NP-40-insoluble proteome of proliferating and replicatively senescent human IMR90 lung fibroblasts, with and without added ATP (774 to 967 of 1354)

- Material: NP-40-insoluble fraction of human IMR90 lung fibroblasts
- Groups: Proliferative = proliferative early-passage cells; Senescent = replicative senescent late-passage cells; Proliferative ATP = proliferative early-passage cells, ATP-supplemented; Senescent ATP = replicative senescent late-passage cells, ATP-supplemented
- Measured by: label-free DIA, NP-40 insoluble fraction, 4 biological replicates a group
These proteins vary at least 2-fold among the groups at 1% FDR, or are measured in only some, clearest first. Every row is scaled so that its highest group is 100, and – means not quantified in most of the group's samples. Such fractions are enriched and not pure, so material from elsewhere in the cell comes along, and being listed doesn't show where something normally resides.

| Gene name | Description | Proliferative | Senescent | Proliferative ATP | Senescent ATP |
| --- | --- | --- | --- | --- | --- |
| CSPG4 | Chondroitin sulfate proteoglycan 4 | 100 | 77 | 33 | 39 |
| RPS26 | Small ribosomal subunit protein eS26 | 100 | 95 | 58 | 44 |
| LRRFIP1 | Leucine-rich repeat flightless-interacting protein 1 | 45 | 45 | 100 | 98 |
| MRPL21 | Large ribosomal subunit protein bL21m | 48 | 70 | 84 | 100 |
| RAB29 | Ras-related protein Rab-7L1 | 26 | 54 | 62 | 100 |
| MACROH2A2 | Core histone macro-H2A.2 | 100 | 68 | 71 | 47 |
| CDKN1A | Cyclin-dependent kinase inhibitor 1 | 50 | 100 | 54 | 98 |
| ALG5 | Dolichyl-phosphate beta-glucosyltransferase | 47 | 55 | 76 | 100 |
| B4GALT7 | Beta-1,4-galactosyltransferase 7 | 79 | 100 | 48 | 60 |
| FECH | Ferrochelatase, mitochondrial | 57 | 100 | 49 | 87 |
| ENDOD1 | Endonuclease domain-containing 1 protein | 100 | 37 | 53 | – |
| COX7C | Cytochrome c oxidase subunit 7C, mitochondrial | 34 | 100 | 23 | 45 |
| ANO1 | Anoctamin-1 | 100 | 60 | 88 | 49 |
| PPA1 | Inorganic pyrophosphatase | 42 | 69 | 69 | 100 |
| CDS2 | Phosphatidate cytidylyltransferase 2 | 84 | 100 | 35 | 49 |
| SFPQ | Splicing factor, proline- and glutamine-rich | 100 | 71 | 47 | 40 |
| SF3A2 | Splicing factor 3A subunit 2 | 100 | 61 | 54 | 43 |
| CENPE | Centromere-associated protein E | 100 | 32 | 93 | 29 |
| TBCK | TBC domain-containing protein kinase-like protein | 47 | 48 | 78 | 100 |
| ACOT9 | Acyl-coenzyme A thioesterase 9, mitochondrial | 49 | 99 | 52 | 100 |
| H1-5 | Histone H1.5 | 100 | 48 | 79 | 39 |
| FIGNL1 | Fidgetin-like protein 1 | 100 | 42 | 79 | 43 |
| ATP5F1A | ATP synthase F(1) complex subunit alpha, mitochondrial | 71 | 100 | 35 | 64 |
| BACE1 | Beta-secretase 1 | 100 | 68 | 82 | 44 |
| ARL15 | ADP-ribosylation factor-like protein 15 | 34 | 74 | 57 | 100 |
| NPTX1 | Neuronal pentraxin-1 | 32 | 100 | 33 | 94 |
| FAS | Tumor necrosis factor receptor superfamily member 6 | 55 | 100 | 37 | 53 |
| SPCS3 | Signal peptidase complex subunit 3 | 84 | 100 | 34 | 58 |
| ALDH5A1 | Succinate-semialdehyde dehydrogenase, mitochondrial | 41 | 88 | 49 | 100 |
| THY1 | Thy-1 membrane glycoprotein | 70 | 100 | 44 | 68 |
| PRDX3 | Thioredoxin-dependent peroxide reductase, mitochondrial | 33 | 59 | 60 | 100 |
| CCNB2 | G2/mitotic-specific cyclin-B2 | 97 | 46 | 100 | 47 |
| NDUFS8 | NADH dehydrogenase [ubiquinone] iron-sulfur protein 8, mitochondrial | 64 | 100 | 36 | 59 |
| MGAT5 | Alpha-1,6-mannosylglycoprotein 6-beta-N-acetylglucosaminyltransferase A | 71 | 100 | 43 | 55 |
| STARD3NL | STARD3 N-terminal-like protein | 69 | 100 | 36 | 43 |
| EHHADH | Peroxisomal bifunctional enzyme | 59 | 100 | 50 | 74 |
| SLC16A3 | Monocarboxylate transporter 4 | 74 | 100 | 39 | 59 |
| TATDN1 | Deoxyribonuclease TATDN1 | 45 | 51 | 85 | 100 |
| ARPC5 | Actin-related protein 2/3 complex subunit 5 | 43 | 77 | 84 | 100 |
| UQCRC2 | Cytochrome b-c1 complex subunit 2, mitochondrial | 77 | 100 | 34 | 59 |
| ALDOA | Fructose-bisphosphate aldolase A | 33 | 58 | 80 | 100 |
| CHSY3 | Chondroitin sulfate synthase 3 | 100 | 49 | 73 | 33 |
| MORC2 | ATPase MORC2 | 67 | 44 | 100 | 69 |
| RAB31 | Ras-related protein Rab-31 | 45 | 42 | 100 | 80 |
| SYT11 | Synaptotagmin-11 | 100 | 55 | 77 | 44 |
| PCYOX1 | Prenylcysteine oxidase 1 | 60 | 100 | 35 | 71 |
| H3-7 | H3.7 histone (putative) | 100 | 79 | 86 | 45 |
| TAGLN | Transgelin | 43 | 67 | 94 | 100 |
| PCYT2 | Ethanolamine-phosphate cytidylyltransferase | 41 | 50 | 72 | 100 |
| TMEM205 | Transmembrane protein 205 | 75 | 100 | 34 | 57 |
| ZNF22 | Zinc finger protein 22 | 100 | 44 | 90 | 35 |
| PRDX4 | Peroxiredoxin-4 | 60 | 100 | 40 | 81 |
| SPNS1 | Protein spinster homolog 1 | 73 | 100 | 29 | 43 |
| UQCRC1 | Cytochrome b-c1 complex subunit 1, mitochondrial | 80 | 100 | 35 | 58 |
| TGFBR1 | TGF-beta receptor type-1 | 100 | 61 | 85 | 49 |
| TFAM | Transcription factor A, mitochondrial | 73 | 100 | 33 | 43 |
| MRPL57 | Large ribosomal subunit protein mL63 | 32 | 68 | 80 | 100 |
| ANXA2 | Annexin A2 | 58 | 100 | 31 | 52 |
| SLC19A1 | Reduced folate transporter | 100 | 47 | 72 | 31 |
| DDAH1 | N(G),N(G)-dimethylarginine dimethylaminohydrolase 1 | 47 | 57 | 100 | 99 |
| CYC1 | Cytochrome c1, heme protein, mitochondrial | 71 | 100 | 38 | 53 |
| PHPT1 | 14 kDa phosphohistidine phosphatase | 38 | 45 | 63 | 100 |
| NDUFA9 | NADH dehydrogenase [ubiquinone] 1 alpha subcomplex subunit 9, mitochondrial | 65 | 100 | 37 | 56 |
| NT5C | 5'(3')-deoxyribonucleotidase, cytosolic type | 34 | 45 | 83 | 100 |
| ADISSP | Adipose-secreted signaling protein | 46 | 60 | 84 | 100 |
| MYDGF | Myeloid-derived growth factor | 48 | 100 | 45 | 81 |
| MRPL46 | Large ribosomal subunit protein mL46 | 67 | 100 | 42 | 59 |
| STAG1 | Cohesin subunit SA-1 | 77 | 44 | 100 | 66 |
| SAP130 | Histone deacetylase complex subunit SAP130 | 73 | 48 | 100 | 60 |
| HEXB | Beta-hexosaminidase subunit beta | 72 | 100 | 44 | 79 |
| BCLAF1 | Bcl-2-associated transcription factor 1 | 100 | 78 | 55 | 45 |
| RHOA | Transforming protein RhoA | 47 | 47 | 90 | 100 |
| FADS3 | Fatty acid desaturase 3 | 36 | 53 | 58 | 100 |
| METTL16 | RNA N(6)-adenosine-methyltransferase METTL16 | 52 | 49 | 100 | 79 |
| TNC | Tenascin | 58 | 100 | 28 | 59 |
| TMEM167A | Protein kish-A | 78 | 100 | 31 | 53 |
| SRSF10 | Serine/arginine-rich splicing factor 10 | 100 | 86 | 59 | 41 |
| PRKCSH | Glucosidase 2 subunit beta | 57 | 100 | 43 | 72 |
| ANP32E | Acidic leucine-rich nuclear phosphoprotein 32 family member E | 92 | 48 | 100 | 52 |
| LETM1 | Mitochondrial proton/calcium exchanger protein | 45 | 57 | 67 | 100 |
| SF3A1 | Splicing factor 3A subunit 1 | 100 | 71 | 57 | 44 |
| COL6A3 | Collagen alpha-3(VI) chain | 61 | 100 | 39 | 69 |
| HCCS | Holocytochrome c-type synthase | 76 | 100 | 37 | 64 |
| LYST | Lysosomal-trafficking regulator | 54 | 79 | 34 | 100 |
| QSER1 | Glutamine and serine-rich protein 1 | 93 | 50 | 100 | 39 |
| LAMTOR3 | Ragulator complex protein LAMTOR3 | 44 | 100 | 47 | 92 |
| IGFBP7 | Insulin-like growth factor-binding protein 7 | 52 | 100 | 38 | 41 |
| ERAP1 | Endoplasmic reticulum aminopeptidase 1 | 45 | 71 | 69 | 100 |
| NCEH1 | Neutral cholesterol ester hydrolase 1 | 60 | 100 | 39 | 78 |
| S100A6 | Protein S100-A6 | 30 | 100 | 52 | 86 |
| NDFIP1 | NEDD4 family-interacting protein 1 | 100 | 61 | 82 | 45 |
| SRSF3 | Serine/arginine-rich splicing factor 3 | 100 | 97 | 53 | 48 |
| APOBEC3C | DNA dC->dU-editing enzyme APOBEC-3C | 84 | 100 | 50 | 44 |
| MTM1 | Myotubularin | 45 | 54 | 79 | 100 |
| UCHL3 | Ubiquitin carboxyl-terminal hydrolase isozyme L3 | 47 | 61 | 64 | 100 |
| SH3GLB1 | Endophilin-B1 | 47 | 54 | 77 | 100 |
| BAG3 | BAG family molecular chaperone regulator 3 | 60 | 100 | 40 | 60 |
| MRPL4 | Large ribosomal subunit protein uL4m | 49 | 67 | 83 | 100 |
| SH3BGRL3 | SH3 domain-binding glutamic acid-rich-like protein 3 | 41 | 98 | 68 | 100 |
| RNF220 | E3 ubiquitin-protein ligase RNF220 | 80 | 48 | 100 | 74 |
| GTSE1 | G2 and S phase-expressed protein 1 | 98 | – | 100 | 37 |
| ATP5PB | ATP synthase peripheral stalk subunit b, mitochondrial | 70 | 100 | 28 | 65 |
| GJC1 | Gap junction gamma-1 protein | 100 | 65 | 89 | 47 |
| CDCA2 | Cell division cycle-associated protein 2 | 98 | 56 | 100 | 37 |
| UTP25 | U3 small nucleolar RNA-associated protein 25 homolog | 100 | 56 | 79 | 46 |
| ACADVL | Very long-chain specific acyl-CoA dehydrogenase, mitochondrial | 49 | 100 | 47 | 85 |
| GRK5 | G protein-coupled receptor kinase 5 | 50 | 100 | 50 | 98 |
| BCAR3 | Breast cancer anti-estrogen resistance protein 3 | 68 | 45 | 100 | 79 |
| MYH14 | Myosin-14 | 70 | 100 | 37 | 49 |
| DKK3 | Dickkopf-related protein 3 | 56 | 100 | 45 | 74 |
| BDKRB1 | B1 bradykinin receptor | 100 | 41 | 95 | 46 |
| PMM1 | Phosphomannomutase 1 | 54 | 100 | 50 | 90 |
| MGAT1 | Alpha-1,3-mannosyl-glycoprotein 2-beta-N-acetylglucosaminyltransferase | 75 | 100 | 46 | 61 |
| TPM2 | Tropomyosin beta chain | 100 | 63 | 32 | 34 |
| COL2A1 | Collagen alpha-1(II) chain | 100 | 57 | 79 | 43 |
| SLC25A24 | Mitochondrial adenyl nucleotide antiporter SLC25A24 | 80 | 100 | 31 | 58 |
| HNRNPH1 | Heterogeneous nuclear ribonucleoprotein H | 100 | 60 | 79 | 49 |
| ABHD11 | sn-1-specific diacylglycerol lipase ABHD11 | 47 | 70 | 59 | 100 |
| RGMB | Repulsive guidance molecule B | 54 | 100 | 33 | 56 |
| ANPEP | Aminopeptidase N | 69 | 100 | 41 | 64 |
| CTSC | Dipeptidyl peptidase 1 | 40 | 90 | 75 | 100 |
| CDC45 | Cell division control protein 45 homolog | 100 | 40 | 96 | – |
| SFT2D2 | Vesicle transport protein SFT2B | 100 | 74 | 63 | 41 |
| FAM83D | Protein FAM83D | 92 | 51 | 100 | 36 |
| IVNS1ABP | Influenza virus NS1A-binding protein | 96 | 50 | 100 | 58 |
| OAT | Ornithine aminotransferase, mitochondrial | 44 | 88 | 71 | 100 |
| ARHGAP6 | Rho GTPase-activating protein 6 | 54 | 100 | 49 | 100 |
| ARF4 | ADP-ribosylation factor 4 | 40 | 52 | 92 | 100 |
| TSPO | Translocator protein | 72 | 100 | 28 | 53 |
| RAC2 | Ras-related C3 botulinum toxin substrate 2 | 43 | 57 | 72 | 100 |
| LSAMP | Limbic system-associated membrane protein | 75 | 100 | 46 | 72 |
| HEBP1 | Heme-binding protein 1 | 43 | 74 | 67 | 100 |
| SYF2 | Pre-mRNA-splicing factor SYF2 | 100 | 82 | 33 | – |
| HAUS4 | HAUS augmin-like complex subunit 4 | 93 | 44 | 100 | 58 |
| SNRPD3 | Small nuclear ribonucleoprotein Sm D3 | 100 | 90 | 51 | 49 |
| TMEM9 | Proton-transporting V-type ATPase complex assembly regulator TMEM9 | 100 | 85 | 69 | 45 |
| CEMIP | Cell migration-inducing and hyaluronan-binding protein | 100 | 60 | 80 | 44 |
| RAB1B | Ras-related protein Rab-1B | 41 | 59 | 77 | 100 |
| RAB7A | Ras-related protein Rab-7a | 40 | 55 | 81 | 100 |
| MATN2 | Matrilin-2 | 89 | 100 | 47 | 49 |
| ORC4 | Origin recognition complex subunit 4 | 78 | 44 | 100 | 67 |
| APLP2 | Amyloid beta precursor like protein 2 | 100 | 71 | 97 | 48 |
| PHF21A | PHD finger protein 21A | 63 | 38 | 100 | 79 |
| HSD17B12 | Very-long-chain 3-oxoacyl-CoA reductase | 64 | 100 | 45 | 74 |
| SLC12A7 | Solute carrier family 12 member 7 | 100 | 56 | 88 | 45 |
| CRISPLD2 | Cysteine-rich secretory protein LCCL domain-containing 2 | 100 | 51 | 82 | 47 |
| LDLR | Low-density lipoprotein receptor | 100 | 83 | 62 | 47 |
| AGRN | Agrin | 44 | 100 | 39 | 69 |
| NTAN1 | Protein N-terminal asparagine amidohydrolase | 45 | 54 | 80 | 100 |
| CAV1 | Caveolin-1 | 66 | 100 | 47 | 73 |
| C19orf25 | UPF0449 protein C19orf25 | 36 | 44 | 100 | 56 |
| POSTN | Periostin | 52 | 100 | 42 | 83 |
| MYPN | Myopalladin | 76 | 47 | 100 | 54 |
| ALCAM | CD166 antigen | 100 | 80 | 28 | 30 |
| NDUFS7 | NADH dehydrogenase [ubiquinone] iron-sulfur protein 7, mitochondrial | 66 | 100 | 42 | 70 |
| LRR1 | Leucine-rich repeat protein 1 | 100 | 59 | 92 | 43 |
| NUDT18 | 8-oxo-dGDP phosphatase NUDT18 | 49 | 81 | 47 | 100 |
| GPC6 | Glypican-6 | 56 | 100 | 44 | 84 |
| MCM10 | Protein MCM10 homolog | 97 | – | 100 | 42 |
| GALNT2 | Polypeptide N-acetylgalactosaminyltransferase 2 | 78 | 100 | 43 | 60 |
| MRM3 | rRNA methyltransferase 3, mitochondrial | 80 | 100 | 47 | 53 |
| MTCH1 | Mitochondrial carrier homolog 1 | 76 | 100 | 38 | 55 |
| TM2D1 | TM2 domain-containing protein 1 | 72 | 100 | 47 | 56 |
| STAG2 | Cohesin subunit SA-2 | 81 | 48 | 100 | 65 |
| RIT1 | GTP-binding protein Rit1 | 37 | 50 | 55 | 100 |
| GSTZ1 | Maleylacetoacetate isomerase | 33 | 49 | 52 | 100 |
| TRAPPC6B | Trafficking protein particle complex subunit 6B | 49 | 57 | 88 | 100 |
| NDUFA12 | NADH dehydrogenase [ubiquinone] 1 alpha subcomplex subunit 12 | 59 | 100 | 35 | 62 |
| CYP27A1 | Sterol 26-hydroxylase, mitochondrial | 44 | 79 | 51 | 100 |
| FUT8 | Alpha-(1,6)-fucosyltransferase | 68 | 100 | 48 | 78 |
| C1GALT1C1 | C1GALT1-specific chaperone 1 | 74 | 100 | 45 | 57 |
| RELT | Tumor necrosis factor receptor superfamily member 19L | 100 | 42 | 68 | – |
| CHST3 | Carbohydrate sulfotransferase 3 | 91 | 100 | 80 | 42 |
| NTM | Neurotrimin | 72 | 100 | 48 | 73 |
| RRM2B | Ribonucleoside-diphosphate reductase subunit M2 B | 37 | 84 | 48 | 100 |
| RAB3IL1 | Guanine nucleotide exchange factor for Rab-3A | 46 | 100 | 38 | 95 |
| NDUFS6 | NADH dehydrogenase [ubiquinone] iron-sulfur protein 6, mitochondrial | 62 | 100 | 32 | 57 |
| SAMD9L | Sterile alpha motif domain-containing protein 9-like | 52 | 100 | 49 | 96 |
| EPHX4 | Epoxide hydrolase 4 | 45 | 100 | 52 | 95 |
| NRF1 | Nuclear respiratory factor 1 | 42 | 27 | 100 | 41 |
| FKBP2 | Peptidyl-prolyl cis-trans isomerase FKBP2 | 42 | 99 | 56 | 100 |
| RPUSD2 | Pseudouridylate synthase RPUSD2 | 53 | 48 | 100 | 74 |
| EPS8L2 | Epidermal growth factor receptor kinase substrate 8-like protein 2 | 47 | 76 | 62 | 100 |
| ACAA1 | 3-ketoacyl-CoA thiolase, peroxisomal | 59 | 100 | 47 | 79 |
| CENPM | Centromere protein M | 96 | – | 100 | 37 |
| TPM3 | Tropomyosin alpha-3 chain | 100 | 85 | 40 | 46 |
| TMEM200B | Transmembrane protein 200B | 79 | 41 | 100 | 36 |
| SMAD4 | Mothers against decapentaplegic homolog 4 | 68 | 43 | 100 | 76 |
| TMEM87A | Transmembrane protein 87A | 100 | 91 | 61 | 47 |
| CD99L2 | CD99 antigen-like protein 2 | 77 | 100 | 40 | 34 |
| H0YHG0 | DnaJ homolog subfamily C member 14 | 90 | 100 | 41 | 49 |
| FBXL2 | F-box/LRR-repeat protein 2 | 67 | 100 | 48 | 76 |
| KIF16B | Kinesin-like protein KIF16B | 86 | 52 | 100 | 45 |
| XRCC3 | DNA repair protein XRCC3 | 100 | 60 | 82 | 37 |